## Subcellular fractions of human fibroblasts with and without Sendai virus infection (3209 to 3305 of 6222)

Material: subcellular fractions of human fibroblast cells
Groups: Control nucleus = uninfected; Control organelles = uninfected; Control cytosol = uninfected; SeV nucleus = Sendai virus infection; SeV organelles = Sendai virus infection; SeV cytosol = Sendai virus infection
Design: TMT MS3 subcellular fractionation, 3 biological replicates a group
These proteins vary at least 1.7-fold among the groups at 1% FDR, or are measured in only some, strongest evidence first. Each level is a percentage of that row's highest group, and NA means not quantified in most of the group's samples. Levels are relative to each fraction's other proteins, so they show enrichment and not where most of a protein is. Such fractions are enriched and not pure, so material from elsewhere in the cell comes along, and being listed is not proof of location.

WDR45 WD repeat domain phosphoinositide-interacting protein 4 [Q9Y484] — Control nucleus = 26, Control organelles = 38, Control cytosol = 99, SeV nucleus = 24, SeV organelles = 34, SeV cytosol = 100
ZMYND8 MYND-type zinc finger-containing chromatin reader ZMYND8 [Q9ULU4] — Control nucleus = 99, Control organelles = 24, Control cytosol = 21, SeV nucleus = 100, SeV organelles = 22, SeV cytosol = 19
LRRC8A Volume-regulated anion channel subunit LRRC8A [Q8IWT6] — Control nucleus = 67, Control organelles = 100, Control cytosol = 27, SeV nucleus = 66, SeV organelles = 100, SeV cytosol = 23
RRP15 RRP15-like protein [Q9Y3B9] — Control nucleus = 76, Control organelles = 24, Control cytosol = 40, SeV nucleus = 100, SeV organelles = 20, SeV cytosol = 35
CEP85 Centrosomal protein of 85 kDa [Q6P2H3] — Control nucleus = 25, Control organelles = 40, Control cytosol = 100, SeV nucleus = 25, SeV organelles = 48, SeV cytosol = 100
PRR11 Proline-rich protein 11 [Q96HE9] — Control nucleus = 65, Control organelles = 97, Control cytosol = 15, SeV nucleus = 71, SeV organelles = 100, SeV cytosol = 15
CDK16 Cyclin-dependent kinase 16 [Q00536] — Control nucleus = 25, Control organelles = 53, Control cytosol = 100, SeV nucleus = 21, SeV organelles = 55, SeV cytosol = 95
TRHDE Thyrotropin-releasing hormone-degrading ectoenzyme [Q9UKU6] — Control nucleus = 64, Control organelles = 100, Control cytosol = 23, SeV nucleus = 57, SeV organelles = 93, SeV cytosol = 22
P3H3 Prolyl 3-hydroxylase 3 [Q8IVL6] — Control nucleus = 80, Control organelles = 96, Control cytosol = 29, SeV nucleus = 84, SeV organelles = 100, SeV cytosol = 31
SCAF4 SR-related and CTD-associated factor 4 [O95104] — Control nucleus = 100, Control organelles = 16, Control cytosol = 17, SeV nucleus = 92, SeV organelles = 15, SeV cytosol = 15
COG7 Conserved oligomeric Golgi complex subunit 7 [P83436] — Control nucleus = 31, Control organelles = 59, Control cytosol = 100, SeV nucleus = 32, SeV organelles = 61, SeV cytosol = 100
RPS6KA6 Ribosomal protein S6 kinase alpha-6 [Q9UK32] — Control nucleus = 21, Control organelles = 25, Control cytosol = 79, SeV nucleus = 18, SeV organelles = 27, SeV cytosol = 100
SH3GLB2 Endophilin-B2 [Q9NR46] — Control nucleus = 25, Control organelles = 55, Control cytosol = 100, SeV nucleus = 26, SeV organelles = 52, SeV cytosol = 98
PAK1IP1 p21-activated protein kinase-interacting protein 1 [Q9NWT1] — Control nucleus = 100, Control organelles = 29, Control cytosol = 27, SeV nucleus = 91, SeV organelles = 22, SeV cytosol = 27
TBC1D17 TBC1 domain family member 17 [Q9HA65] — Control nucleus = 19, Control organelles = 39, Control cytosol = 96, SeV nucleus = 20, SeV organelles = 41, SeV cytosol = 100
IL6ST Interleukin-6 receptor subunit beta [P40189] — Control nucleus = 64, Control organelles = 87, Control cytosol = 27, SeV nucleus = 79, SeV organelles = 100, SeV cytosol = 29
UBTF Nucleolar transcription factor 1 [P17480] — Control nucleus = 95, Control organelles = 31, Control cytosol = 32, SeV nucleus = 100, SeV organelles = 25, SeV cytosol = 29
GLB1 Beta-galactosidase [P16278] — Control nucleus = 36, Control organelles = 100, Control cytosol = 29, SeV nucleus = 38, SeV organelles = 94, SeV cytosol = 29
SNX29 Sorting nexin-29 [Q8TEQ0] — Control nucleus = 34, Control organelles = 74, Control cytosol = 100, SeV nucleus = 34, SeV organelles = 76, SeV cytosol = 98
CCT6A T-complex protein 1 subunit zeta [P40227] — Control nucleus = 31, Control organelles = 58, Control cytosol = 94, SeV nucleus = 34, SeV organelles = 57, SeV cytosol = 100
RFC3 Replication factor C subunit 3 [P40938] — Control nucleus = 98, Control organelles = 31, Control cytosol = 32, SeV nucleus = 100, SeV organelles = 27, SeV cytosol = 26
CSRP2 Cysteine and glycine-rich protein 2 [Q16527] — Control nucleus = 100, Control organelles = 45, Control cytosol = 25, SeV nucleus = 97, SeV organelles = 45, SeV cytosol = 24
ARHGEF28 Rho guanine nucleotide exchange factor 28 [Q8N1W1] — Control nucleus = 28, Control organelles = 50, Control cytosol = 100, SeV nucleus = 29, SeV organelles = 58, SeV cytosol = 100
SMARCAD1 SWI/SNF-related matrix-associated actin-dependent regulator of chromatin subfamily A containing DEAD/H box 1 [Q9H4L7] — Control nucleus = 100, Control organelles = 25, Control cytosol = 55, SeV nucleus = 97, SeV organelles = 24, SeV cytosol = 60
RPAP2 Putative RNA polymerase II subunit B1 CTD phosphatase RPAP2 [Q8IXW5] — Control nucleus = 26, Control organelles = 42, Control cytosol = 100, SeV nucleus = 25, SeV organelles = 44, SeV cytosol = 99
LONP2 Lon protease homolog 2, peroxisomal [Q86WA8] — Control nucleus = 80, Control organelles = 96, Control cytosol = 27, SeV nucleus = 78, SeV organelles = 100, SeV cytosol = 25
REL Proto-oncogene c-Rel [Q04864] — Control nucleus = 15, Control organelles = 23, Control cytosol = 100, SeV nucleus = 31, SeV organelles = 24, SeV cytosol = 86
PLXNA1 Plexin-A1 [Q9UIW2] — Control nucleus = 53, Control organelles = 100, Control cytosol = 26, SeV nucleus = 53, SeV organelles = 97, SeV cytosol = 29
KCNMA1 Calcium-activated potassium channel subunit alpha-1 [Q12791] — Control nucleus = 57, Control organelles = 92, Control cytosol = 16, SeV nucleus = 50, SeV organelles = 100, SeV cytosol = 17
TPD52L2 Tumor protein D54 [O43399] — Control nucleus = 27, Control organelles = 100, Control cytosol = 94, SeV nucleus = 24, SeV organelles = 79, SeV cytosol = 100
TSPYL1 Testis-specific Y-encoded-like protein 1 [Q9H0U9] — Control nucleus = 98, Control organelles = 31, Control cytosol = 38, SeV nucleus = 100, SeV organelles = 25, SeV cytosol = 39
TFDP1 Transcription factor Dp-1 [Q14186] — Control nucleus = 74, Control organelles = 28, Control cytosol = 100, SeV nucleus = 84, SeV organelles = 27, SeV cytosol = 93
SNX8 Sorting nexin-8 [Q9Y5X2] — Control nucleus = 32, Control organelles = 100, Control cytosol = 24, SeV nucleus = 30, SeV organelles = 89, SeV cytosol = 30
CCDC50 Coiled-coil domain-containing protein 50 [Q8IVM0] — Control nucleus = 30, Control organelles = 40, Control cytosol = 100, SeV nucleus = 33, SeV organelles = 40, SeV cytosol = 99
PTCD3 Small ribosomal subunit protein mS39 [Q96EY7] — Control nucleus = 70, Control organelles = 100, Control cytosol = 29, SeV nucleus = 63, SeV organelles = 98, SeV cytosol = 27
MAGED1 Melanoma-associated antigen D1 [Q9Y5V3] — Control nucleus = 28, Control organelles = 52, Control cytosol = 100, SeV nucleus = 29, SeV organelles = 52, SeV cytosol = 100
RCL1 RNA 3'-terminal phosphate cyclase-like protein [Q9Y2P8] — Control nucleus = 100, Control organelles = 26, Control cytosol = 26, SeV nucleus = 97, SeV organelles = 30, SeV cytosol = 27
ZC3HAV1 Zinc finger CCCH-type antiviral protein 1 [Q7Z2W4] — Control nucleus = 35, Control organelles = 50, Control cytosol = 29, SeV nucleus = 59, SeV organelles = 100, SeV cytosol = 52
RAB27A Ras-related protein Rab-27A [P51159] — Control nucleus = 82, Control organelles = 88, Control cytosol = 21, SeV nucleus = 77, SeV organelles = 100, SeV cytosol = 18
SDE2 Splicing regulator SDE2 [Q6IQ49] — Control nucleus = 100, Control organelles = 29, Control cytosol = 67, SeV nucleus = 85, SeV organelles = 25, SeV cytosol = 75
ARB2A Cotranscriptional regulator ARB2A [Q8WUF8] — Control nucleus = 100, Control organelles = 21, Control cytosol = 52, SeV nucleus = 95, SeV organelles = 19, SeV cytosol = 52
NTN4 Netrin-4 [Q9HB63] — Control nucleus = 52, Control organelles = 84, Control cytosol = 29, SeV nucleus = 52, SeV organelles = 100, SeV cytosol = 36
MRPL39 Large ribosomal subunit protein mL39 [Q9NYK5] — Control nucleus = 84, Control organelles = 99, Control cytosol = 26, SeV nucleus = 73, SeV organelles = 100, SeV cytosol = 26
ATP6V1G1 V-type proton ATPase subunit G 1 [O75348] — Control nucleus = 20, Control organelles = 36, Control cytosol = 86, SeV nucleus = 23, SeV organelles = 39, SeV cytosol = 100
DNAJA3 DnaJ homolog subfamily A member 3, mitochondrial [Q96EY1] — Control nucleus = 80, Control organelles = 100, Control cytosol = 26, SeV nucleus = 84, SeV organelles = 100, SeV cytosol = 23
SUCLA2 Succinate--CoA ligase [ADP-forming] subunit beta, mitochondrial [Q9P2R7] — Control nucleus = 72, Control organelles = 100, Control cytosol = 32, SeV nucleus = 73, SeV organelles = 87, SeV cytosol = 33
PMS2 Mismatch repair endonuclease PMS2 [P54278] — Control nucleus = 87, Control organelles = 24, Control cytosol = 40, SeV nucleus = 100, SeV organelles = 20, SeV cytosol = 32
ECPAS Proteasome adapter and scaffold protein ECM29 [Q5VYK3] — Control nucleus = 28, Control organelles = 42, Control cytosol = 99, SeV nucleus = 30, SeV organelles = 39, SeV cytosol = 100
URI1 Unconventional prefoldin RPB5 interactor 1 [O94763] — Control nucleus = 27, Control organelles = 62, Control cytosol = 100, SeV nucleus = 25, SeV organelles = 47, SeV cytosol = 99
STXBP3 Syntaxin-binding protein 3 [O00186] — Control nucleus = 68, Control organelles = 100, Control cytosol = 26, SeV nucleus = 71, SeV organelles = 100, SeV cytosol = 29
GTF2H3 General transcription factor IIH subunit 3 [Q13889] — Control nucleus = 100, Control organelles = 19, Control cytosol = 15, SeV nucleus = 95, SeV organelles = 17, SeV cytosol = 14
DBN1 Drebrin [Q16643] — Control nucleus = 45, Control organelles = 28, Control cytosol = 100, SeV nucleus = 48, SeV organelles = 37, SeV cytosol = 98
MAP2K3 Dual specificity mitogen-activated protein kinase kinase 3 [P46734] — Control nucleus = 31, Control organelles = 35, Control cytosol = 100, SeV nucleus = 31, SeV organelles = 36, SeV cytosol = 96
ITGB5 Integrin beta-5 [P18084] — Control nucleus = 52, Control organelles = 90, Control cytosol = 27, SeV nucleus = 50, SeV organelles = 100, SeV cytosol = 25
SCAF1 Splicing factor, arginine/serine-rich 19 [Q9H7N4] — Control nucleus = 98, Control organelles = 24, Control cytosol = 29, SeV nucleus = 100, SeV organelles = 19, SeV cytosol = 27
UBE2A Ubiquitin-conjugating enzyme E2 A [P49459] — Control nucleus = 27, Control organelles = 15, Control cytosol = 87, SeV nucleus = 33, SeV organelles = 17, SeV cytosol = 100
RUSF1 RUS family member 1 [Q96GQ5] — Control nucleus = 64, Control organelles = 100, Control cytosol = 21, SeV nucleus = 68, SeV organelles = 99, SeV cytosol = 21
RAB18 Ras-related protein Rab-18 [Q9NP72] — Control nucleus = 52, Control organelles = 100, Control cytosol = 31, SeV nucleus = 50, SeV organelles = 97, SeV cytosol = 28
SLC38A10 Solute carrier family 38 member 10 [Q9HBR0] — Control nucleus = 44, Control organelles = 100, Control cytosol = 21, SeV nucleus = 45, SeV organelles = 89, SeV cytosol = 17
GNAQ Guanine nucleotide-binding protein G(q) subunit alpha [P50148] — Control nucleus = 52, Control organelles = 91, Control cytosol = 17, SeV nucleus = 49, SeV organelles = 100, SeV cytosol = 17
GTF2H5 General transcription factor IIH subunit 5 [Q6ZYL4] — Control nucleus = 100, Control organelles = 26, Control cytosol = 36, SeV nucleus = 91, SeV organelles = 21, SeV cytosol = 29
RGS10 Regulator of G-protein signaling 10 [O43665] — Control nucleus = 25, Control organelles = 45, Control cytosol = 91, SeV nucleus = 25, SeV organelles = 41, SeV cytosol = 100
SLC39A10 Zinc transporter ZIP10 [Q9ULF5] — Control nucleus = 43, Control organelles = 100, Control cytosol = 19, SeV nucleus = 50, SeV organelles = 88, SeV cytosol = 22
ZBTB11 Zinc finger and BTB domain-containing protein 11 [O95625] — Control nucleus = 100, Control organelles = 26, Control cytosol = 34, SeV nucleus = 92, SeV organelles = 25, SeV cytosol = 35
CD40 Tumor necrosis factor receptor superfamily member 5 [P25942] — Control nucleus = 71, Control organelles = 100, Control cytosol = 16, SeV nucleus = 68, SeV organelles = 98, SeV cytosol = 17
ZDHHC5 Palmitoyltransferase ZDHHC5 [Q9C0B5] — Control nucleus = 61, Control organelles = 93, Control cytosol = 31, SeV nucleus = 66, SeV organelles = 100, SeV cytosol = 33
TNPO3 Transportin-3 [Q9Y5L0] — Control nucleus = 27, Control organelles = 26, Control cytosol = 98, SeV nucleus = 26, SeV organelles = 29, SeV cytosol = 100
WDR81 WD repeat-containing protein 81 [Q562E7] — Control nucleus = 24, Control organelles = 40, Control cytosol = 100, SeV nucleus = 26, SeV organelles = 43, SeV cytosol = 97
B2M Beta-2-microglobulin [P61769] — Control nucleus = 74, Control organelles = 96, Control cytosol = 15, SeV nucleus = 93, SeV organelles = 100, SeV cytosol = 19
RPP40 Ribonuclease P protein subunit p40 [O75818] — Control nucleus = 100, Control organelles = 28, Control cytosol = 46, SeV nucleus = 95, SeV organelles = 22, SeV cytosol = 43
QRICH1 Transcriptional regulator QRICH1 [Q2TAL8] — Control nucleus = 94, Control organelles = 14, Control cytosol = 91, SeV nucleus = 76, SeV organelles = 13, SeV cytosol = 100
NXF1 Nuclear RNA export factor 1 [Q9UBU9] — Control nucleus = 100, Control organelles = 38, Control cytosol = 34, SeV nucleus = 89, SeV organelles = 36, SeV cytosol = 31
CKB Creatine kinase B-type [P12277] — Control nucleus = 10, Control organelles = 9, Control cytosol = 96, SeV nucleus = 9, SeV organelles = 10, SeV cytosol = 100
XAB2 Pre-mRNA-splicing factor SYF1 [Q9HCS7] — Control nucleus = 84, Control organelles = 27, Control cytosol = 29, SeV nucleus = 100, SeV organelles = 23, SeV cytosol = 32
ISYNA1 Inositol-3-phosphate synthase 1 [Q9NPH2] — Control nucleus = 16, Control organelles = 26, Control cytosol = 70, SeV nucleus = 18, SeV organelles = 28, SeV cytosol = 100
PDHA1 Pyruvate dehydrogenase E1 component subunit alpha, somatic form, mitochondrial [P08559] — Control nucleus = 83, Control organelles = 100, Control cytosol = 30, SeV nucleus = 74, SeV organelles = 95, SeV cytosol = 31
SPR Sepiapterin reductase [P35270] — Control nucleus = 24, Control organelles = 37, Control cytosol = 100, SeV nucleus = 24, SeV organelles = 36, SeV cytosol = 96
PCGF5 Polycomb group RING finger protein 5 [Q86SE9] — Control nucleus = 81, Control organelles = 18, Control cytosol = 24, SeV nucleus = 100, SeV organelles = 21, SeV cytosol = 36
LPCAT3 Lysophospholipid acyltransferase 5 [Q6P1A2] — Control nucleus = 67, Control organelles = 100, Control cytosol = 23, SeV nucleus = 65, SeV organelles = 87, SeV cytosol = 16
SCAMP3 Secretory carrier-associated membrane protein 3 [O14828] — Control nucleus = 30, Control organelles = 93, Control cytosol = 34, SeV nucleus = 33, SeV organelles = 100, SeV cytosol = 32
ATP5ME ATP synthase F(0) complex subunit e, mitochondrial [P56385] — Control nucleus = 78, Control organelles = 100, Control cytosol = 15, SeV nucleus = 68, SeV organelles = 83, SeV cytosol = 13
GNB4 Guanine nucleotide-binding protein subunit beta-4 [Q9HAV0] — Control nucleus = 45, Control organelles = 96, Control cytosol = 29, SeV nucleus = 45, SeV organelles = 100, SeV cytosol = 28
VPS26C Vacuolar protein sorting-associated protein 26C [O14972] — Control nucleus = 30, Control organelles = 99, Control cytosol = 32, SeV nucleus = 27, SeV organelles = 100, SeV cytosol = 30
LAMB1 Laminin subunit beta-1 [P07942] — Control nucleus = 80, Control organelles = 99, Control cytosol = 33, SeV nucleus = 88, SeV organelles = 100, SeV cytosol = 33
ENDOG Endonuclease G, mitochondrial [Q14249] — Control nucleus = 100, Control organelles = 95, Control cytosol = 26, SeV nucleus = 87, SeV organelles = 78, SeV cytosol = 28
STBD1 Starch-binding domain-containing protein 1 [O95210] — Control nucleus = 71, Control organelles = 100, Control cytosol = 25, SeV nucleus = 75, SeV organelles = 94, SeV cytosol = 26
NUP107 Nuclear pore complex protein Nup107 [P57740] — Control nucleus = 100, Control organelles = 27, Control cytosol = 35, SeV nucleus = 89, SeV organelles = 26, SeV cytosol = 31
PPP4R3B Serine/threonine-protein phosphatase 4 regulatory subunit 3B [Q5MIZ7] — Control nucleus = 97, Control organelles = 31, Control cytosol = 87, SeV nucleus = 100, SeV organelles = 28, SeV cytosol = 92
RCC2 Protein RCC2 [Q9P258] — Control nucleus = 96, Control organelles = 30, Control cytosol = 23, SeV nucleus = 100, SeV organelles = 28, SeV cytosol = 21
TSC2 Tuberin [P49815] — Control nucleus = 32, Control organelles = 57, Control cytosol = 99, SeV nucleus = 33, SeV organelles = 62, SeV cytosol = 100
IFI35 Interferon-induced 35 kDa protein [P80217] — Control nucleus = 25, Control organelles = 48, Control cytosol = 86, SeV nucleus = 41, SeV organelles = 100, SeV cytosol = 60
OSBPL1A Oxysterol-binding protein-related protein 1 [Q9BXW6] — Control nucleus = 30, Control organelles = 41, Control cytosol = 97, SeV nucleus = 31, SeV organelles = 44, SeV cytosol = 100
DCUN1D3 DCN1-like protein 3 [Q8IWE4] — Control nucleus = 53, Control organelles = 86, Control cytosol = 27, SeV nucleus = 56, SeV organelles = 100, SeV cytosol = 26
DHX32 Putative pre-mRNA-splicing factor ATP-dependent RNA helicase DHX32 [Q7L7V1] — Control nucleus = 22, Control organelles = 29, Control cytosol = 100, SeV nucleus = 20, SeV organelles = 33, SeV cytosol = 98
TXNDC15 Thioredoxin domain-containing protein 15 [Q96J42] — Control nucleus = 100, Control organelles = 91, Control cytosol = 17, SeV nucleus = 92, SeV organelles = 88, SeV cytosol = 14
SRSF5 Serine/arginine-rich splicing factor 5 [Q13243] — Control nucleus = 100, Control organelles = 30, Control cytosol = 40, SeV nucleus = 89, SeV organelles = 29, SeV cytosol = 36
MFGE8 Lactadherin [Q08431] — Control nucleus = 42, Control organelles = 80, Control cytosol = 23, SeV nucleus = 40, SeV organelles = 100, SeV cytosol = 19